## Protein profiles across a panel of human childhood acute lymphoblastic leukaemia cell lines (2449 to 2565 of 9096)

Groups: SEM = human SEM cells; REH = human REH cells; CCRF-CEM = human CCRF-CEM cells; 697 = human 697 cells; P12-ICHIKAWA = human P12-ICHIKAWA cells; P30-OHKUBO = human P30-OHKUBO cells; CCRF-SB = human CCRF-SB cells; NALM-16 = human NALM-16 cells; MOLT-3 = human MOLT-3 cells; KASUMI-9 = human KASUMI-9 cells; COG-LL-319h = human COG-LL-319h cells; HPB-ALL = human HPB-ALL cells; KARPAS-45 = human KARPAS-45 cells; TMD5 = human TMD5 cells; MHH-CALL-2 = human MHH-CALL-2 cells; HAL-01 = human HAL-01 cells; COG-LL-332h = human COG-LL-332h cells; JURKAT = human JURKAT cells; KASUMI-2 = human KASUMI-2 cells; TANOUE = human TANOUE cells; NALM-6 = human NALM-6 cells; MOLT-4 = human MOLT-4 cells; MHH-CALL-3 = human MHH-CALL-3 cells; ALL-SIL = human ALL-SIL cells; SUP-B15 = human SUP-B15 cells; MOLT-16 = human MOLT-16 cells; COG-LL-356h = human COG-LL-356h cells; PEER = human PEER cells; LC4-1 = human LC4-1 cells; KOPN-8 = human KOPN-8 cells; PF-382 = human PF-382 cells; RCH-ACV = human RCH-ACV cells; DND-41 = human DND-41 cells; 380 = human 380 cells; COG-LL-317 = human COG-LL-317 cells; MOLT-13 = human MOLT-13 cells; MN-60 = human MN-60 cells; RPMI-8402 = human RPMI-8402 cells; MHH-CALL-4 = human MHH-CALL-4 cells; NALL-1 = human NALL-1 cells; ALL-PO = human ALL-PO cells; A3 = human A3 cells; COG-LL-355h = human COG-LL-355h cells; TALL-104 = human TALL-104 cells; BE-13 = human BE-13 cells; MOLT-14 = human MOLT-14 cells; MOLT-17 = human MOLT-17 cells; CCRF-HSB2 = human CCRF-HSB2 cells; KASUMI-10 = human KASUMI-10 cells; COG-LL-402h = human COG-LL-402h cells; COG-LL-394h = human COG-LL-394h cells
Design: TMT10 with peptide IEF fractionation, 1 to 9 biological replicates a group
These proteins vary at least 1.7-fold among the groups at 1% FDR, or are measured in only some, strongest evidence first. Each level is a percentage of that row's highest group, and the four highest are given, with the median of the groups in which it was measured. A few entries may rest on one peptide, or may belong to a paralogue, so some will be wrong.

gene	description	levels
SYNJ1	synaptojanin 1	TALL-104 (100), CCRF-HSB2 (75), P30-OHKUBO (75), LC4-1 (74), median of 51 (49)
GOLGA1	Golgin subfamily A member 1	CCRF-SB (100), COG-LL-356h (100), TALL-104 (71), JURKAT (57), median of 51 (40)
IGFBP2	Insulin-like growth factor-binding protein 2	DND-41 (100), MOLT-16 (76), COG-LL-317 (70), BE-13 (62), median of 51 (16)
HSD17B11	Estradiol 17-beta-dehydrogenase 11	COG-LL-394h (100), RPMI-8402 (75), SUP-B15 (71), MOLT-13 (69), median of 51 (39)
MRM1	rRNA methyltransferase 1, mitochondrial	ALL-PO (100), TANOUE (97), 697 (89), KOPN-8 (85), median of 51 (57)
ST3GAL5	ST3 beta-galactoside alpha-2,3-sialyltransferase 5	HPB-ALL (100), COG-LL-355h (59), COG-LL-332h (48), RPMI-8402 (35), median of 41 (17)
VRK1	VRK serine/threonine kinase 1	JURKAT (100), TANOUE (72), HPB-ALL (72), KASUMI-2 (56), median of 46 (22)
SAPCD2	Suppressor APC domain-containing protein 2	697 (100), HAL-01 (92), KASUMI-9 (85), MHH-CALL-2 (83), median of 51 (47)
HACD1	Very-long-chain (3R)-3-hydroxyacyl-CoA dehydratase 1	KASUMI-9 (100), SUP-B15 (82), P30-OHKUBO (62), NALM-6 (52), median of 50 (30)
ZNF91	Zinc finger protein 91	MOLT-13 (100), COG-LL-402h (85), KASUMI-9 (78), COG-LL-332h (72), median of 51 (54)
CRYM	Ketimine reductase mu-crystallin	COG-LL-356h (100), KASUMI-2 (93), CCRF-SB (77), RCH-ACV (29), median of 46 (11)
LILRB1	leukocyte immunoglobulin like receptor B1	COG-LL-356h (100), MN-60 (51), CCRF-SB (45), COG-LL-355h (43), median of 36 (11)
PYROXD1	Pyridine nucleotide-disulfide oxidoreductase domain-containing protein 1	HPB-ALL (100), JURKAT (94), TALL-104 (93), MOLT-17 (89), median of 51 (48)
MCCC1	Methylcrotonoyl-CoA carboxylase subunit alpha, mitochondrial	KASUMI-10 (100), MHH-CALL-4 (93), TMD5 (90), MN-60 (83), median of 51 (52)
MAML3	Mastermind-like protein 3	NALL-1 (100), ALL-PO (89), TMD5 (84), RCH-ACV (80), median of 51 (37)
CEP128	Centrosomal protein of 128 kDa	PF-382 (100), MOLT-17 (82), DND-41 (79), COG-LL-332h (79), median of 51 (56)
FBXO11	F-box only protein 11	697 (100), SEM (99), MHH-CALL-3 (90), KASUMI-10 (86), median of 51 (76)
NCOR1	Nuclear receptor corepressor 1	COG-LL-402h (100), KASUMI-9 (96), P30-OHKUBO (93), LC4-1 (91), median of 51 (73)
LIMCH1	LIM and calponin homology domains-containing protein 1	RPMI-8402 (100), MHH-CALL-3 (66), COG-LL-402h (49), RCH-ACV (41), median of 41 (6)
SYNPO	Synaptopodin	MHH-CALL-3 (100), COG-LL-402h (93), RCH-ACV (91), 697 (85), median of 46 (17)
B3GLCT	Beta-1,3-glucosyltransferase	COG-LL-394h (100), COG-LL-355h (95), DND-41 (87), KARPAS-45 (86), median of 51 (53)
SNX33	Sorting nexin-33	MHH-CALL-2 (100), LC4-1 (79), TMD5 (78), HAL-01 (65), median of 51 (27)
HLA-DQA1	HLA class II histocompatibility antigen, DQ alpha 1 chain	CCRF-SB (100), TMD5 (73), KOPN-8 (56), MN-60 (54), median of 47 (14)
BORCS5	BLOC-1 related complex subunit 5	TALL-104 (100), MN-60 (87), CCRF-SB (74), COG-LL-356h (72), median of 51 (54)
MKI67	Proliferation marker protein Ki-67	HPB-ALL (100), MOLT-17 (99), SUP-B15 (90), COG-LL-319h (87), median of 51 (54)
MATK	megakaryocyte-associated tyrosine kinase	TALL-104 (100), MHH-CALL-2 (70), MOLT-16 (52), P30-OHKUBO (50), median of 47 (8)
PDE4DIP	Myomegalin	NALM-6 (100), KASUMI-9 (97), SEM (89), COG-LL-402h (87), median of 51 (60)
LTN1	E3 ubiquitin-protein ligase listerin	A3 (100), TALL-104 (98), SEM (97), TANOUE (90), median of 51 (73)
EHBP1L1	EH domain-binding protein 1-like protein 1	MHH-CALL-3 (100), NALM-6 (82), 697 (81), COG-LL-319h (80), median of 51 (52)
FAM118A	Protein FAM118A	P12-ICHIKAWA (100), 697 (98), ALL-PO (94), A3 (90), median of 51 (58)
ZNF175	Zinc finger protein 175	COG-LL-332h (100), BE-13 (90), CCRF-HSB2 (86), PEER (61), median of 51 (41)
PTGR2	Prostaglandin reductase 2	NALM-16 (100), COG-LL-394h (92), MHH-CALL-4 (83), TMD5 (82), median of 51 (47)
TPD52L2	Tumor protein D54	NALL-1 (100), ALL-PO (100), COG-LL-394h (88), MHH-CALL-4 (81), median of 51 (48)
MGST2	Microsomal glutathione S-transferase 2	KASUMI-10 (100), TMD5 (94), MHH-CALL-2 (81), NALM-16 (78), median of 51 (43)
LRATD2	Protein LRATD2	RPMI-8402 (100), MOLT-4 (84), CCRF-HSB2 (78), KARPAS-45 (70), median of 50 (27)
PCID2	PCI domain-containing protein 2	TANOUE (100), A3 (87), PEER (86), BE-13 (84), median of 51 (70)
TCEA2	Transcription elongation factor A protein 2	NALL-1 (100), 380 (93), MOLT-3 (84), CCRF-CEM (83), median of 51 (51)
SCML4	Sex comb on midleg-like protein 4	KASUMI-9 (100), MHH-CALL-2 (91), LC4-1 (80), P30-OHKUBO (58), median of 51 (20)
FABP6	Gastrotropin	TANOUE (100), COG-LL-317 (77), COG-LL-332h (75), MOLT-17 (58), median of 51 (8)
GRHPR	Glyoxylate reductase/hydroxypyruvate reductase	COG-LL-356h (100), CCRF-SB (91), MN-60 (77), COG-LL-394h (64), median of 51 (43)
PPM1L	Protein phosphatase 1L	380 (100), KARPAS-45 (99), RCH-ACV (98), ALL-SIL (94), median of 51 (50)
CRIP2	Cysteine-rich protein 2	SUP-B15 (100), A3 (38), MHH-CALL-4 (33), CCRF-HSB2 (27), median of 51 (9)
VAV1	Proto-oncogene vav	COG-LL-355h (100), COG-LL-394h (84), MHH-CALL-4 (80), COG-LL-317 (77), median of 51 (51)
NDRG2	Protein NDRG2	MOLT-16 (100), MOLT-17 (95), CCRF-HSB2 (88), A3 (78), median of 51 (35)
IRX2	Iroquois-class homeodomain protein IRX-2	697 (100), RCH-ACV (92), P30-OHKUBO (82), KASUMI-9 (79), median of 50 (12)
ZNF362	Zinc finger protein 362	COG-LL-394h (100), COG-LL-355h (97), NALM-16 (96), RPMI-8402 (92), median of 51 (68)
TTPA	Alpha-tocopherol transfer protein	697 (100), MHH-CALL-3 (87), COG-LL-402h (76), RCH-ACV (67), median of 51 (16)
USP28	Ubiquitin carboxyl-terminal hydrolase 28	REH (100), SUP-B15 (100), RPMI-8402 (99), 380 (94), median of 51 (63)
FRMPD1	FERM and PDZ domain-containing protein 1	LC4-1 (100), TMD5 (71), P30-OHKUBO (60), KOPN-8 (48), median of 47 (11)
EXOG	Nuclease EXOG, mitochondrial	TALL-104 (100), A3 (80), MN-60 (76), CCRF-SB (71), median of 51 (50)
ATAT1	Alpha-tubulin N-acetyltransferase 1	697 (100), MOLT-3 (98), RCH-ACV (97), TANOUE (95), median of 51 (60)
GOLGA5	Golgin subfamily A member 5	TANOUE (100), NALM-16 (82), COG-LL-356h (70), TALL-104 (64), median of 51 (48)
LRMP	lymphoid restricted membrane protein	COG-LL-402h (100), MHH-CALL-3 (99), RCH-ACV (95), 697 (94), median of 51 (38)
VDAC1	Non-selective voltage-gated ion channel VDAC1	COG-LL-402h (100), KASUMI-9 (67), COG-LL-319h (65), P30-OHKUBO (61), median of 51 (41)
TUBB6	Tubulin beta-6 chain	CCRF-SB (100), HAL-01 (84), 697 (80), RCH-ACV (77), median of 51 (24)
WNK1	Serine/threonine-protein kinase WNK1	RPMI-8402 (100), MOLT-4 (93), BE-13 (92), MOLT-3 (91), median of 51 (62)
SCHIP1	Schwannomin-interacting protein 1	NALM-16 (100), KASUMI-2 (86), 380 (75), COG-LL-394h (75), median of 50 (31)
BBS2	BBSome complex member BBS2	A3 (100), JURKAT (89), MOLT-14 (73), MOLT-4 (69), median of 51 (31)
NAGA	Alpha-N-acetylgalactosaminidase	TMD5 (100), COG-LL-394h (98), COG-LL-355h (97), KASUMI-10 (93), median of 51 (37)
NADK2	NAD kinase 2, mitochondrial	LC4-1 (100), KASUMI-9 (98), TMD5 (86), 697 (78), median of 51 (45)
NUDT14	Uridine diphosphate glucose pyrophosphatase NUDT14	COG-LL-394h (100), KASUMI-2 (85), COG-LL-355h (73), COG-LL-402h (69), median of 51 (37)
HPS4	BLOC-3 complex member HPS4	RCH-ACV (100), COG-LL-402h (99), 697 (98), MHH-CALL-3 (91), median of 51 (47)
MGAT4A	Alpha-1,3-mannosyl-glycoprotein 4-beta-N-acetylglucosaminyltransferase A	PF-382 (100), COG-LL-317 (97), JURKAT (83), A3 (75), median of 51 (36)
ZNF518B	Zinc finger protein 518B	REH (100), COG-LL-319h (92), JURKAT (86), MOLT-4 (83), median of 51 (47)
ECHS1	Enoyl-CoA hydratase, mitochondrial	KASUMI-10 (100), COG-LL-394h (76), COG-LL-355h (69), MHH-CALL-4 (69), median of 51 (43)
ZNF426	zinc finger protein 426	MOLT-13 (100), COG-LL-394h (98), RPMI-8402 (95), MOLT-14 (91), median of 51 (60)
PSD4	PH and SEC7 domain-containing protein 4	TALL-104 (100), CCRF-HSB2 (71), COG-LL-332h (56), COG-LL-317 (54), median of 51 (32)
MEMO1	Protein MEMO1	NALL-1 (100), BE-13 (97), SEM (95), HAL-01 (92), median of 51 (72)
JOSD2	Josephin-2	DND-41 (100), TALL-104 (83), JURKAT (79), A3 (73), median of 51 (39)
SEPTIN8	Septin-8	P12-ICHIKAWA (100), TALL-104 (96), COG-LL-394h (94), COG-LL-356h (87), median of 50 (43)
NARS2	Asparaginyl-tRNA synthetase	TMD5 (100), MHH-CALL-4 (64), SEM (62), KASUMI-10 (56), median of 51 (37)
CXCR4	C-X-C chemokine receptor type 4	HPB-ALL (100), COG-LL-317 (98), COG-LL-332h (86), COG-LL-402h (78), median of 51 (41)
PSAT1	Phosphoserine aminotransferase	NALM-6 (100), MHH-CALL-3 (99), LC4-1 (92), NALL-1 (89), median of 51 (56)
ZSCAN30	Zinc finger and SCAN domain-containing protein 30	NALM-16 (100), HPB-ALL (77), MHH-CALL-2 (62), REH (59), median of 51 (38)
UQCC2	ubiquinol-cytochrome c reductase complex assembly factor 2	MN-60 (100), TANOUE (97), P12-ICHIKAWA (85), 697 (78), median of 51 (63)
TRIM2	Tripartite motif-containing protein 2	COG-LL-319h (100), MOLT-17 (90), COG-LL-402h (85), KARPAS-45 (75), median of 51 (41)
ACOT11	Acyl-coenzyme A thioesterase 11	ALL-PO (100), MOLT-16 (81), MOLT-17 (79), NALM-16 (73), median of 43 (25)
ARRB1	Beta-arrestin-1	CCRF-HSB2 (100), RPMI-8402 (90), TALL-104 (82), NALL-1 (80), median of 51 (26)
H1-1	Histone H1.1	REH (100), COG-LL-402h (90), 380 (54), COG-LL-355h (41), median of 51 (9)
ZIK1	Zinc finger protein interacting with ribonucleoprotein K	MOLT-14 (100), 697 (99), HPB-ALL (97), MOLT-13 (92), median of 51 (62)
PJA1	E3 ubiquitin-protein ligase Praja-1	TANOUE (100), REH (83), COG-LL-402h (76), RCH-ACV (69), median of 51 (39)
RNPEP	Aminopeptidase B	COG-LL-394h (100), MHH-CALL-3 (99), COG-LL-402h (86), KASUMI-10 (84), median of 51 (59)
IL10RB	Interleukin-10 receptor subunit beta	COG-LL-356h (100), CCRF-SB (89), KOPN-8 (83), COG-LL-317 (76), median of 51 (48)
METTL15	12S rRNA N(4)-cytidine methyltransferase METTL15	LC4-1 (100), CCRF-SB (92), COG-LL-356h (92), TANOUE (89), median of 51 (68)
RXRA	Retinoic acid receptor RXR-alpha	KOPN-8 (100), ALL-PO (82), TALL-104 (80), MOLT-14 (69), median of 51 (31)
UHRF2	E3 ubiquitin-protein ligase UHRF2	COG-LL-394h (100), 380 (90), PEER (75), ALL-SIL (70), median of 51 (50)
TSPAN9	Tetraspanin-9	ALL-PO (100), REH (78), COG-LL-355h (71), TANOUE (57), median of 47 (18)
AGPAT2	1-acyl-sn-glycerol-3-phosphate acyltransferase beta	KASUMI-10 (100), SEM (85), COG-LL-394h (82), NALL-1 (79), median of 51 (52)
EEF1AKMT2	EEF1A lysine methyltransferase 2	ALL-SIL (100), RPMI-8402 (94), PF-382 (84), COG-LL-355h (81), median of 51 (58)
SPTLC2	Serine palmitoyltransferase 2	SEM (100), TALL-104 (89), KOPN-8 (81), 380 (74), median of 51 (49)
FECH	Ferrochelatase, mitochondrial	KARPAS-45 (100), JURKAT (85), TALL-104 (82), LC4-1 (78), median of 51 (49)
TICAM1	TIR domain-containing adapter molecule 1	COG-LL-356h (100), CCRF-SB (96), TALL-104 (79), ALL-PO (68), median of 51 (44)
EML4	Echinoderm microtubule-associated protein-like 4	TALL-104 (100), MOLT-17 (48), CCRF-SB (47), P12-ICHIKAWA (47), median of 51 (26)
ITPK1	Inositol-tetrakisphosphate 1-kinase	TANOUE (100), TALL-104 (87), CCRF-HSB2 (75), MOLT-16 (69), median of 51 (43)
SIGLEC6	Sialic acid-binding Ig-like lectin 6	PEER (100), TALL-104 (95), COG-LL-332h (78), BE-13 (75), median of 33 (8)
MYRIP	Rab effector MyRIP	HAL-01 (100), SUP-B15 (81), NALL-1 (79), TMD5 (79), median of 45 (21)
TMLHE	Trimethyllysine dioxygenase, mitochondrial	KASUMI-10 (100), MHH-CALL-4 (80), COG-LL-355h (77), COG-LL-402h (71), median of 51 (28)
CISH	Cytokine-inducible SH2-containing protein	ALL-SIL (100), DND-41 (98), COG-LL-332h (90), CCRF-HSB2 (45), median of 51 (12)
FADS3	fatty acid desaturase 3	TANOUE (100), 380 (85), NALL-1 (78), NALM-6 (69), median of 51 (39)
RAB24	RAB24, member RAS oncogene family	COG-LL-394h (100), KASUMI-10 (86), TALL-104 (75), MHH-CALL-4 (64), median of 51 (38)
IGSF3	Immunoglobulin superfamily member 3	697 (100), COG-LL-319h (90), COG-LL-402h (88), REH (88), median of 51 (35)
ZNF609	Zinc finger protein 609	ALL-PO (100), COG-LL-332h (75), MHH-CALL-2 (72), CCRF-HSB2 (60), median of 51 (51)
TRAM2	Translocating chain-associated membrane protein 2	CCRF-CEM (100), KASUMI-2 (96), RPMI-8402 (90), RCH-ACV (85), median of 51 (43)
ITGA1	Integrin alpha-1	DND-41 (100), TALL-104 (94), CCRF-SB (86), RPMI-8402 (41), median of 44 (9)
RMDN3	Regulator of microtubule dynamics protein 3	TALL-104 (100), ALL-PO (100), TANOUE (78), COG-LL-394h (76), median of 51 (51)
CST7	Cystatin-F	TALL-104 (100), COG-LL-402h (74), KASUMI-10 (47), TMD5 (44), median of 51 (10)
LHPP	Phospholysine phosphohistidine inorganic pyrophosphate phosphatase	COG-LL-394h (100), COG-LL-355h (85), MHH-CALL-4 (74), RPMI-8402 (74), median of 51 (34)
FAIM	Fas apoptotic inhibitory molecule 1	P30-OHKUBO (100), SEM (99), LC4-1 (97), NALM-6 (96), median of 51 (43)
ABCD3	ATP-binding cassette sub-family D member 3	HPB-ALL (100), P12-ICHIKAWA (76), RPMI-8402 (75), MOLT-4 (75), median of 51 (51)
MRPL24	Large ribosomal subunit protein uL24m	MN-60 (100), TANOUE (84), MHH-CALL-4 (79), COG-LL-356h (78), median of 51 (63)
KALRN	kalirin RhoGEF kinase	CCRF-SB (100), 697 (71), HPB-ALL (56), KOPN-8 (53), median of 51 (24)
TTC14	Tetratricopeptide repeat protein 14	JURKAT (100), TANOUE (90), A3 (89), P12-ICHIKAWA (81), median of 51 (65)
JRKL	Jerky protein homolog-like	COG-LL-394h (100), CCRF-CEM (79), JURKAT (76), NALM-16 (73), median of 51 (58)
SIRT2	NAD-dependent protein deacetylase sirtuin-2	KASUMI-10 (100), COG-LL-394h (96), COG-LL-355h (87), 380 (85), median of 51 (53)
CBLB	E3 ubiquitin-protein ligase CBL-B	MHH-CALL-2 (100), LC4-1 (95), NALM-16 (82), TALL-104 (76), median of 51 (36)
RASSF4	Ras association domain-containing protein 4	CCRF-SB (100), COG-LL-356h (59), RPMI-8402 (37), TALL-104 (35), median of 47 (15)
RAPGEF2	Rap guanine nucleotide exchange factor 2	P30-OHKUBO (100), SUP-B15 (78), KASUMI-9 (75), HAL-01 (54), median of 50 (31)